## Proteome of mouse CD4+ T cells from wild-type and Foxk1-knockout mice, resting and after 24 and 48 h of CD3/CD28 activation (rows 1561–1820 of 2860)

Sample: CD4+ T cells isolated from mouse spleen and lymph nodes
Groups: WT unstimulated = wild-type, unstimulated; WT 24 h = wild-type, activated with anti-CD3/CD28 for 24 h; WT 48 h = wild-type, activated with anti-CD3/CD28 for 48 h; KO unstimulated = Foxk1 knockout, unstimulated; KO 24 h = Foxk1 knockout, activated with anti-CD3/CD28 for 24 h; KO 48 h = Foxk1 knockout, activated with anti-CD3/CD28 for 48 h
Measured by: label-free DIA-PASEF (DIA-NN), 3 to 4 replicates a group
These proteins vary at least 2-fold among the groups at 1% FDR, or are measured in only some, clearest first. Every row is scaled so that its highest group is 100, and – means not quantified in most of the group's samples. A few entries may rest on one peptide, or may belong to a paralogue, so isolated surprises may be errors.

| gene name | WT unstimulated | WT 24 h | WT 48 h | KO unstimulated | KO 24 h | KO 48 h |
| --- | --- | --- | --- | --- | --- | --- |
| Eif2s3x | 40 | 67 | 100 | 32 | 49 | 69 |
| Hadhb | 85 | 60 | 42 | 100 | 67 | 47 |
| Cep97 | 97 | 61 | 43 | 100 | 84 | 48 |
| Nqo2 | 100 | 36 | – | 97 | 44 | – |
| Cse1l | 56 | 69 | 90 | 47 | 66 | 100 |
| Gatd1 | 100 | 74 | 44 | 91 | 83 | 45 |
| Uap1 | 50 | 70 | 96 | 41 | 53 | 100 |
| Eif4e3 | 100 | 28 | 31 | 61 | 17 | 32 |
| Tprn | 39 | 77 | 100 | 40 | 83 | 97 |
| Dmd | 53 | 27 | – | 100 | 57 | 27 |
| Arhgap11a | 33 | 63 | 98 | 22 | 39 | 100 |
| Txnl1 | 56 | 85 | 100 | 47 | 74 | 99 |
| Chd2 | 94 | 58 | 56 | 100 | 65 | 46 |
| Gpr68 | 75 | 99 | 45 | 85 | 100 | 40 |
| Gimap8 | 100 | 62 | 48 | 85 | 62 | 49 |
| Madd | 100 | 70 | 57 | 84 | 69 | 46 |
| Metap2 | 51 | 66 | 90 | 40 | 58 | 100 |
| Poc5 | 96 | 55 | 52 | 100 | 67 | 44 |
| Noa1 | 34 | 88 | 100 | 48 | 81 | 98 |
| Dpy19l3 | 100 | 56 | 36 | 92 | 53 | 29 |
| Rab43 | 92 | 69 | 40 | 100 | 79 | 44 |
| Slfn8 | 100 | 22 | – | 90 | 23 | – |
| Pold2 | 48 | 86 | 91 | 49 | 77 | 100 |
| Aak1 | 100 | 60 | 44 | 86 | 67 | 45 |
| Asb6 | 48 | 76 | 100 | 38 | 66 | 90 |
| Prph | 93 | 53 | 41 | 100 | 63 | 43 |
| Eif2s1 | 55 | 95 | 100 | 49 | 78 | 93 |
| Rfc1 | 45 | 59 | 100 | 46 | 49 | 89 |
| Hbp1 | 100 | 28 | – | 100 | 44 | – |
| P3h1 | 34 | 85 | 100 | – | 73 | 89 |
| Orc4 | 54 | 54 | 97 | 30 | 55 | 100 |
| B3GNT2 | 40 | 80 | 95 | 39 | 96 | 100 |
| Eif4g2 | 47 | 81 | 97 | 42 | 70 | 100 |
| Pgk1 | 47 | 69 | 100 | 50 | 58 | 79 |
| Arhgap18 | 100 | 51 | 46 | 100 | 58 | 50 |
| Casp8ap2 | 41 | 59 | 100 | – | 60 | 90 |
| Wdr73 | 56 | 93 | 100 | 46 | 99 | 98 |
| Pck2 | 82 | 55 | 46 | 100 | 63 | 42 |
| Dctd | 21 | 43 | 100 | – | 27 | 62 |
| Tmem254 | 87 | 56 | 37 | 100 | 69 | 44 |
| Ube2k | 51 | 70 | 100 | 40 | 65 | 84 |
| Fndc3a | 83 | 46 | 27 | 100 | 40 | 40 |
| Amy1 | 44 | 55 | 34 | 43 | 100 | 29 |
| Zc3h15 | 53 | 92 | 98 | 41 | 79 | 100 |
| Fam32a | 100 | 63 | 43 | 90 | 74 | 56 |
| Rabif | 100 | 66 | 45 | 95 | 68 | 50 |
| Utp18 | 56 | 86 | 100 | 50 | 74 | 92 |
| Mgst3 | 83 | 50 | 25 | 100 | 83 | 53 |
| Rps18 | 53 | 100 | 96 | 48 | 96 | 97 |
| Ptprj | 60 | 31 | 34 | 100 | 49 | 34 |
| Arxes1/Arxes2 | 100 | 66 | 40 | 93 | 71 | 42 |
| Ifi204 | 73 | 28 | 47 | 100 | 46 | 51 |
| Rps9 | 53 | 100 | 93 | 45 | 89 | 97 |
| Eef1a2 | 18 | 22 | 100 | – | – | 51 |
| Rnaset2a/Rnaset2b | 100 | 72 | 45 | 96 | 80 | 46 |
| Tgfb1 | 44 | 77 | 100 | 43 | 64 | 85 |
| Bcl2 | 100 | 65 | 30 | 67 | 82 | 41 |
| Sfxn2 | 100 | 69 | 45 | 99 | 81 | 47 |
| Znf526 | 100 | 52 | 40 | 66 | 56 | 41 |
| Naa16 | 53 | 87 | 100 | 49 | 72 | 91 |
| Trim65 | 100 | 62 | 40 | 89 | 56 | 43 |
| Rpl36a | 59 | 100 | 95 | 44 | 74 | 98 |
| Pycard | 100 | 78 | 46 | 100 | 75 | 38 |
| Imp3 | 43 | 73 | 81 | 42 | 73 | 100 |
| Acly | 44 | 83 | 100 | 44 | 72 | 100 |
| Phgdh | 50 | 62 | 100 | 37 | 37 | 78 |
| Dcn | 71 | 23 | – | 100 | 43 | – |
| Usp10 | 49 | 82 | 90 | 45 | 77 | 100 |
| Suclg2 | 89 | 68 | 47 | 100 | 70 | 55 |
| Syncrip | 54 | 82 | 100 | 47 | 82 | 99 |
| Hccs | 41 | 66 | 100 | 36 | 61 | 86 |
| Nmi | 100 | 62 | 48 | 79 | 80 | 60 |
| Oas1a | 86 | 35 | – | 100 | 49 | – |
| Abraxas1 | 100 | 51 | 47 | 77 | 56 | 50 |
| Tex264 | 100 | 83 | 39 | 91 | 75 | 47 |
| Myoz1 | 18 | 8 | – | 100 | 27 | 9 |
| Atl3 | 68 | 77 | 45 | 75 | 100 | 74 |
| Psmc3 | 45 | 88 | 93 | 48 | 79 | 100 |
| Trav4-4-dv10 | 100 | 56 | 35 | 91 | 67 | 39 |
| Mvd | 37 | 42 | 100 | 50 | 37 | 57 |
| Actr6 | 54 | 28 | 54 | 100 | – | – |
| Ptpn12 | 100 | 62 | 50 | 91 | 73 | 46 |
| Map7 | 52 | 88 | 75 | 31 | 100 | 80 |
| Mrpl3 | 46 | 64 | 100 | 44 | 58 | 86 |
| Zw10 | 45 | 72 | 96 | 51 | 65 | 100 |
| Acot11 | 71 | 43 | 35 | 100 | 48 | 41 |
| Ska3 | – | 52 | 100 | – | 37 | 83 |
| Hid1 | 95 | 55 | 33 | 100 | 67 | 39 |
| Cdc6 | 22 | 100 | 91 | – | 82 | 86 |
| Slc14a1 | 99 | 35 | – | 100 | 33 | 34 |
| Polk | 46 | 56 | 100 | 42 | 62 | 100 |
| Ttc1 | 55 | 78 | 100 | 46 | 78 | 93 |
| Plekha3 | 47 | 77 | 94 | 28 | 88 | 100 |
| Nxn | 48 | 82 | 100 | 43 | 88 | 98 |
| Cyp4f3 | 33 | 20 | – | 100 | 30 | – |
| Sap130 | 100 | 60 | 46 | 84 | 57 | 52 |
| Nfkbia | 52 | 61 | 75 | 29 | 67 | 100 |
| Uchl5 | 46 | 85 | 90 | 45 | 72 | 100 |
| Pgrmc1 | 81 | 51 | 52 | 100 | 67 | 47 |
| Arid1b | 97 | 57 | 44 | 100 | 62 | 50 |
| Map3k2 | 100 | 60 | 38 | 77 | 65 | 39 |
| Cpsf7 | 100 | 65 | 41 | 88 | 66 | 51 |
| Cetn4 | – | 18 | 100 | – | – | 97 |
| Alox5 | 70 | 28 | – | 100 | 47 | 25 |
| Trbv19 | 100 | 63 | 36 | 83 | 71 | 44 |
| Stbd1 | 79 | – | – | 100 | 46 | 18 |
| Hgsnat | 92 | 59 | 35 | 100 | 68 | 39 |
| Nol9 | 59 | 82 | 100 | 50 | 78 | 92 |
| Dtd2 | 40 | 64 | 100 | 43 | 71 | 99 |
| Nudt16l1 | 100 | 73 | 44 | 90 | 72 | 42 |
| Ndufaf7 | 49 | 61 | 87 | 46 | 66 | 100 |
| Tbc1d9b | 100 | 66 | 45 | 98 | 66 | 50 |
| Setd6 | 44 | 50 | 100 | 27 | 46 | 100 |
| Ccdc127 | 88 | 48 | 21 | 100 | 52 | 39 |
| Mcpt4 | 81 | – | – | 100 | 29 | – |
| Pop7 | 55 | 90 | 100 | 45 | 87 | 94 |
| Cenpv | 84 | 31 | 40 | 100 | 37 | 42 |
| Hspa14 | 53 | 91 | 98 | 44 | 78 | 100 |
| Lrrc59 | 46 | 75 | 100 | 49 | 64 | 94 |
| Idua | 100 | 63 | 30 | 83 | 63 | 34 |
| Dpm1 | 85 | 62 | 42 | 100 | 69 | 51 |
| Siae | 97 | 78 | 41 | 100 | 78 | 43 |
| Rpl11 | 52 | 91 | 100 | 46 | 86 | 94 |
| Tmub1 | 100 | 70 | 31 | 84 | 76 | 43 |
| Mrps5 | 50 | 70 | 100 | 46 | 70 | 93 |
| Ccdc124 | 53 | 74 | 100 | 49 | 72 | 84 |
| Epc1 | 100 | 63 | 43 | 95 | 71 | 46 |
| Ddx56 | 50 | 94 | 96 | 48 | 81 | 100 |
| Usp15 | 53 | 75 | 100 | 46 | 66 | 85 |
| Tespa1 | 100 | 58 | 39 | 82 | 70 | 46 |
| Anxa3 | 61 | 31 | 34 | 100 | 34 | 30 |
| Sprtn | 34 | 71 | 100 | 30 | 61 | 83 |
| Zfp36l1 | 21 | 100 | 59 | – | 81 | 51 |
| Eif4h | 53 | 77 | 100 | 46 | 74 | 97 |
| Nt5dc3 | 49 | 100 | 99 | 61 | 91 | 95 |
| Adprs | 100 | 70 | 43 | 99 | 62 | 47 |
| Jakmip1 | 100 | 50 | 43 | 91 | 60 | 44 |
| Cox15 | 47 | 58 | 100 | 41 | 56 | 100 |
| Kpna4 | 43 | 64 | 100 | 45 | 65 | 98 |
| Idnk | 100 | 75 | 49 | 79 | 81 | 46 |
| Fmnl1 | 100 | 70 | 47 | 95 | 74 | 54 |
| Acat1 | 100 | 71 | 47 | 96 | 68 | 50 |
| Bzw1 | 50 | 87 | 100 | 46 | 74 | 88 |
| Lfng | 95 | 80 | 38 | 100 | 80 | 47 |
| Neb | 19 | 10 | 9 | 100 | 35 | 18 |
| Ube2l6 | – | 40 | 100 | 42 | 48 | 90 |
| Cct2 | 43 | 85 | 100 | 44 | 74 | 90 |
| Rps10 | 45 | 100 | 92 | 59 | 93 | 100 |
| Gm49416 | 100 | 50 | 44 | 100 | 53 | 43 |
| Tdg | 51 | 93 | 58 | 43 | 100 | 60 |
| Tbc1d17 | 57 | 71 | 47 | 53 | 100 | 65 |
| Cggbp1 | 100 | 60 | 50 | 79 | 60 | 50 |
| Mlycd | 96 | 69 | 49 | 100 | 78 | 54 |
| Cmpk1 | 100 | 65 | 54 | 99 | 65 | 47 |
| H1-6 | 90 | 34 | – | 100 | – | 24 |
| Glrx | 100 | 59 | 36 | 79 | 72 | 39 |
| Mix23 | 40 | 62 | 100 | 47 | 50 | 94 |
| Mettl1 | 49 | 88 | 100 | 37 | 85 | 92 |
| Prcp | 75 | 53 | 49 | 100 | 58 | 45 |
| Cnot4 | 47 | 73 | 100 | 36 | 62 | 96 |
| Acads | 92 | 50 | 36 | 100 | 50 | 37 |
| Rrs1 | 50 | 95 | 100 | 47 | 72 | 88 |
| Apbb1ip | 100 | 61 | 49 | 87 | 58 | 50 |
| Filip1l | 100 | 55 | 50 | 98 | 56 | 37 |
| Mrpl43 | 44 | 65 | 100 | 38 | 64 | 98 |
| Ubn1 | 100 | 53 | 39 | 90 | 63 | 54 |
| Sgpp1 | 100 | 68 | 38 | 83 | 46 | 53 |
| Gabarapl2 | 45 | 100 | 83 | 47 | 99 | 95 |
| Gp1bb | 73 | 34 | – | 100 | 40 | 24 |
| Pfkfb4 | 89 | 68 | 42 | 100 | 71 | 40 |
| Slc16a3 | 29 | 39 | 100 | 35 | 38 | 50 |
| Racgap1 | 39 | 44 | 100 | – | 24 | 98 |
| Nabp1 | 54 | 69 | 100 | 48 | 67 | 82 |
| Sema4a | 88 | – | 35 | 100 | 47 | 44 |
| Ptges3 | 49 | 68 | 94 | 40 | 41 | 100 |
| Galnt12 | 100 | 59 | 35 | 96 | 55 | 39 |
| Mapk8 | 34 | 100 | 94 | 48 | 87 | 92 |
| Ptrh2 | 45 | 62 | 84 | 50 | 57 | 100 |
| Fbxl20 | 53 | 53 | 32 | 97 | 100 | 48 |
| Men1 | 95 | 61 | 45 | 100 | 62 | 49 |
| Adat2 | 41 | 66 | 100 | 35 | 72 | 89 |
| Psmd8 | 50 | 91 | 100 | 46 | 80 | 94 |
| Bcl6 | 81 | 21 | 36 | 100 | – | – |
| Slirp | 46 | 80 | 100 | 51 | 81 | 94 |
| Prkcb | 98 | 68 | 45 | 100 | 68 | 49 |
| Pdp2 | 34 | 70 | 100 | 41 | 57 | 62 |
| Las1l | 50 | 76 | 99 | 49 | 71 | 100 |
| Ddx19a | 58 | 82 | 100 | 50 | 74 | 96 |
| 8030462N17Rik | 41 | 73 | 100 | 39 | 85 | 92 |
| Cep250 | 95 | 58 | 52 | 100 | 64 | 44 |
| Prkci | 26 | 70 | 94 | 24 | 63 | 100 |
| Gid4 | 33 | 100 | 81 | 30 | 83 | 98 |
| Casc3 | 45 | 67 | 100 | 38 | 77 | 86 |
| Clk3 | 44 | 57 | 100 | 47 | 47 | 81 |
| Sts | 74 | 48 | 44 | 100 | 74 | 59 |
| Mnat1 | 51 | 62 | 100 | 48 | 55 | 89 |
| Ero1b | 84 | 57 | 21 | 100 | 68 | 50 |
| Ddx39a | 42 | 95 | 90 | 44 | 72 | 100 |
| Ckap2 | 12 | 63 | 97 | – | 42 | 100 |
| Spart | 55 | 74 | 100 | 44 | 72 | 89 |
| Rbm38 | 48 | 100 | 92 | 56 | 77 | 85 |
| Galns | 81 | 56 | 44 | 100 | 59 | 43 |
| Rmdn1 | 74 | 53 | 44 | 100 | 56 | 38 |
| Akna | 93 | 57 | 52 | 100 | 61 | 49 |
| Gnb2 | 100 | 55 | 42 | 76 | 37 | 48 |
| Lsm6 | 96 | 68 | 34 | 100 | 58 | 49 |
| Tsr3 | 53 | 100 | 73 | 24 | 93 | 73 |
| Baiap2 | 47 | 72 | 100 | 43 | 73 | 93 |
| Eln | 83 | 60 | 21 | 100 | 30 | – |
| Tma7 | 100 | 58 | 30 | 93 | 50 | 43 |
| Cds2 | 82 | 59 | 32 | 100 | 76 | 41 |
| Lcat | – | 51 | – | – | 100 | 25 |
| Npm3 | 54 | 92 | 100 | 39 | 60 | 78 |
| Taldo1 | 100 | 59 | 46 | 98 | 63 | 44 |
| Lama2 | 84 | 48 | 28 | 100 | 67 | 22 |
| Cfb | – | 57 | 17 | – | 100 | 30 |
| Ifit1bl1 | 100 | 30 | – | 86 | – | – |
| F11r | 85 | 40 | – | 100 | – | – |
| Cdh5 | 100 | 23 | – | 99 | – | – |
| Nde1 | 42 | 61 | 95 | 49 | 59 | 100 |
| Tsc22d4 | 100 | 57 | 46 | 98 | 55 | 42 |
| Bsg | 40 | 82 | 100 | 44 | 59 | 82 |
| Bccip | 44 | 100 | 87 | 47 | 87 | 85 |
| Slc26a2 | 14 | 62 | 47 | 83 | 100 | 51 |
| Znf740 | 100 | 44 | 37 | 84 | 43 | 51 |
| Tk2 | 76 | 40 | 22 | 100 | 46 | – |
| Ptbp2 | 41 | 83 | 100 | – | 97 | 85 |
| Phip | 80 | 50 | 48 | 100 | 56 | 53 |
| Eif1ax | 57 | 86 | 96 | 48 | 74 | 100 |
| Leprotl1 | 72 | 50 | 100 | 39 | 30 | 96 |
| Top3a | 41 | 58 | 100 | 33 | 38 | 95 |
| Slc27a4 | 96 | 61 | 46 | 100 | 69 | 43 |
| Tsc22d2 | 55 | 75 | 100 | 38 | 63 | 81 |
| Abi3 | 99 | 69 | 43 | 100 | 68 | 55 |
| Brd1 | 92 | 58 | 47 | 100 | 63 | 52 |
| Mthfsl | 100 | 60 | 42 | 88 | 75 | 51 |
| Eif2b5 | 46 | 80 | 100 | 48 | 69 | 95 |
| C030006K11Rik | 86 | 58 | 42 | 100 | 91 | 60 |
| Tbcel | 100 | 60 | 48 | 85 | 80 | 56 |
| Itga1 | 69 | 30 | – | 100 | 45 | 25 |
| Nufip1 | 40 | 92 | 100 | 41 | 73 | 86 |
| 9430038I01Rik | 38 | 100 | 63 | 41 | 65 | 68 |
| Rfx1 | 100 | 59 | 46 | 86 | 60 | 46 |
| Cox17 | 37 | 100 | 93 | 45 | 68 | 91 |
| Spata6 | 100 | 30 | – | 86 | 37 | – |
| Rpl35a | 48 | 93 | 96 | 48 | 79 | 100 |
| Csnk2b | 47 | 84 | 95 | 56 | 80 | 100 |
| Sec11c | 92 | 54 | 48 | 100 | 60 | 51 |
| Farp1 | 41 | 81 | 94 | 44 | 67 | 100 |
| Ctbp1 | 100 | 68 | 49 | 91 | 75 | 54 |
| Nr3c1 | 92 | 54 | 51 | 100 | 63 | 47 |
| Kifc1 | 68 | 64 | 100 | 57 | 50 | 92 |
| Stard5 | 88 | 54 | 21 | 100 | 55 | 24 |
| Septin6 | 100 | 61 | 51 | 87 | 54 | 41 |
| Auh | 76 | 43 | 33 | 100 | 59 | 49 |
| Acot13 | 100 | 62 | 20 | 76 | 66 | 30 |
| Eif2b2 | 52 | 81 | 100 | 43 | 75 | 91 |
| Serpine2 | 86 | 30 | 46 | 100 | 28 | 34 |
| F10 | 31 | 66 | – | 45 | 100 | 38 |
| Traf6 | 42 | 86 | 100 | 44 | 76 | 92 |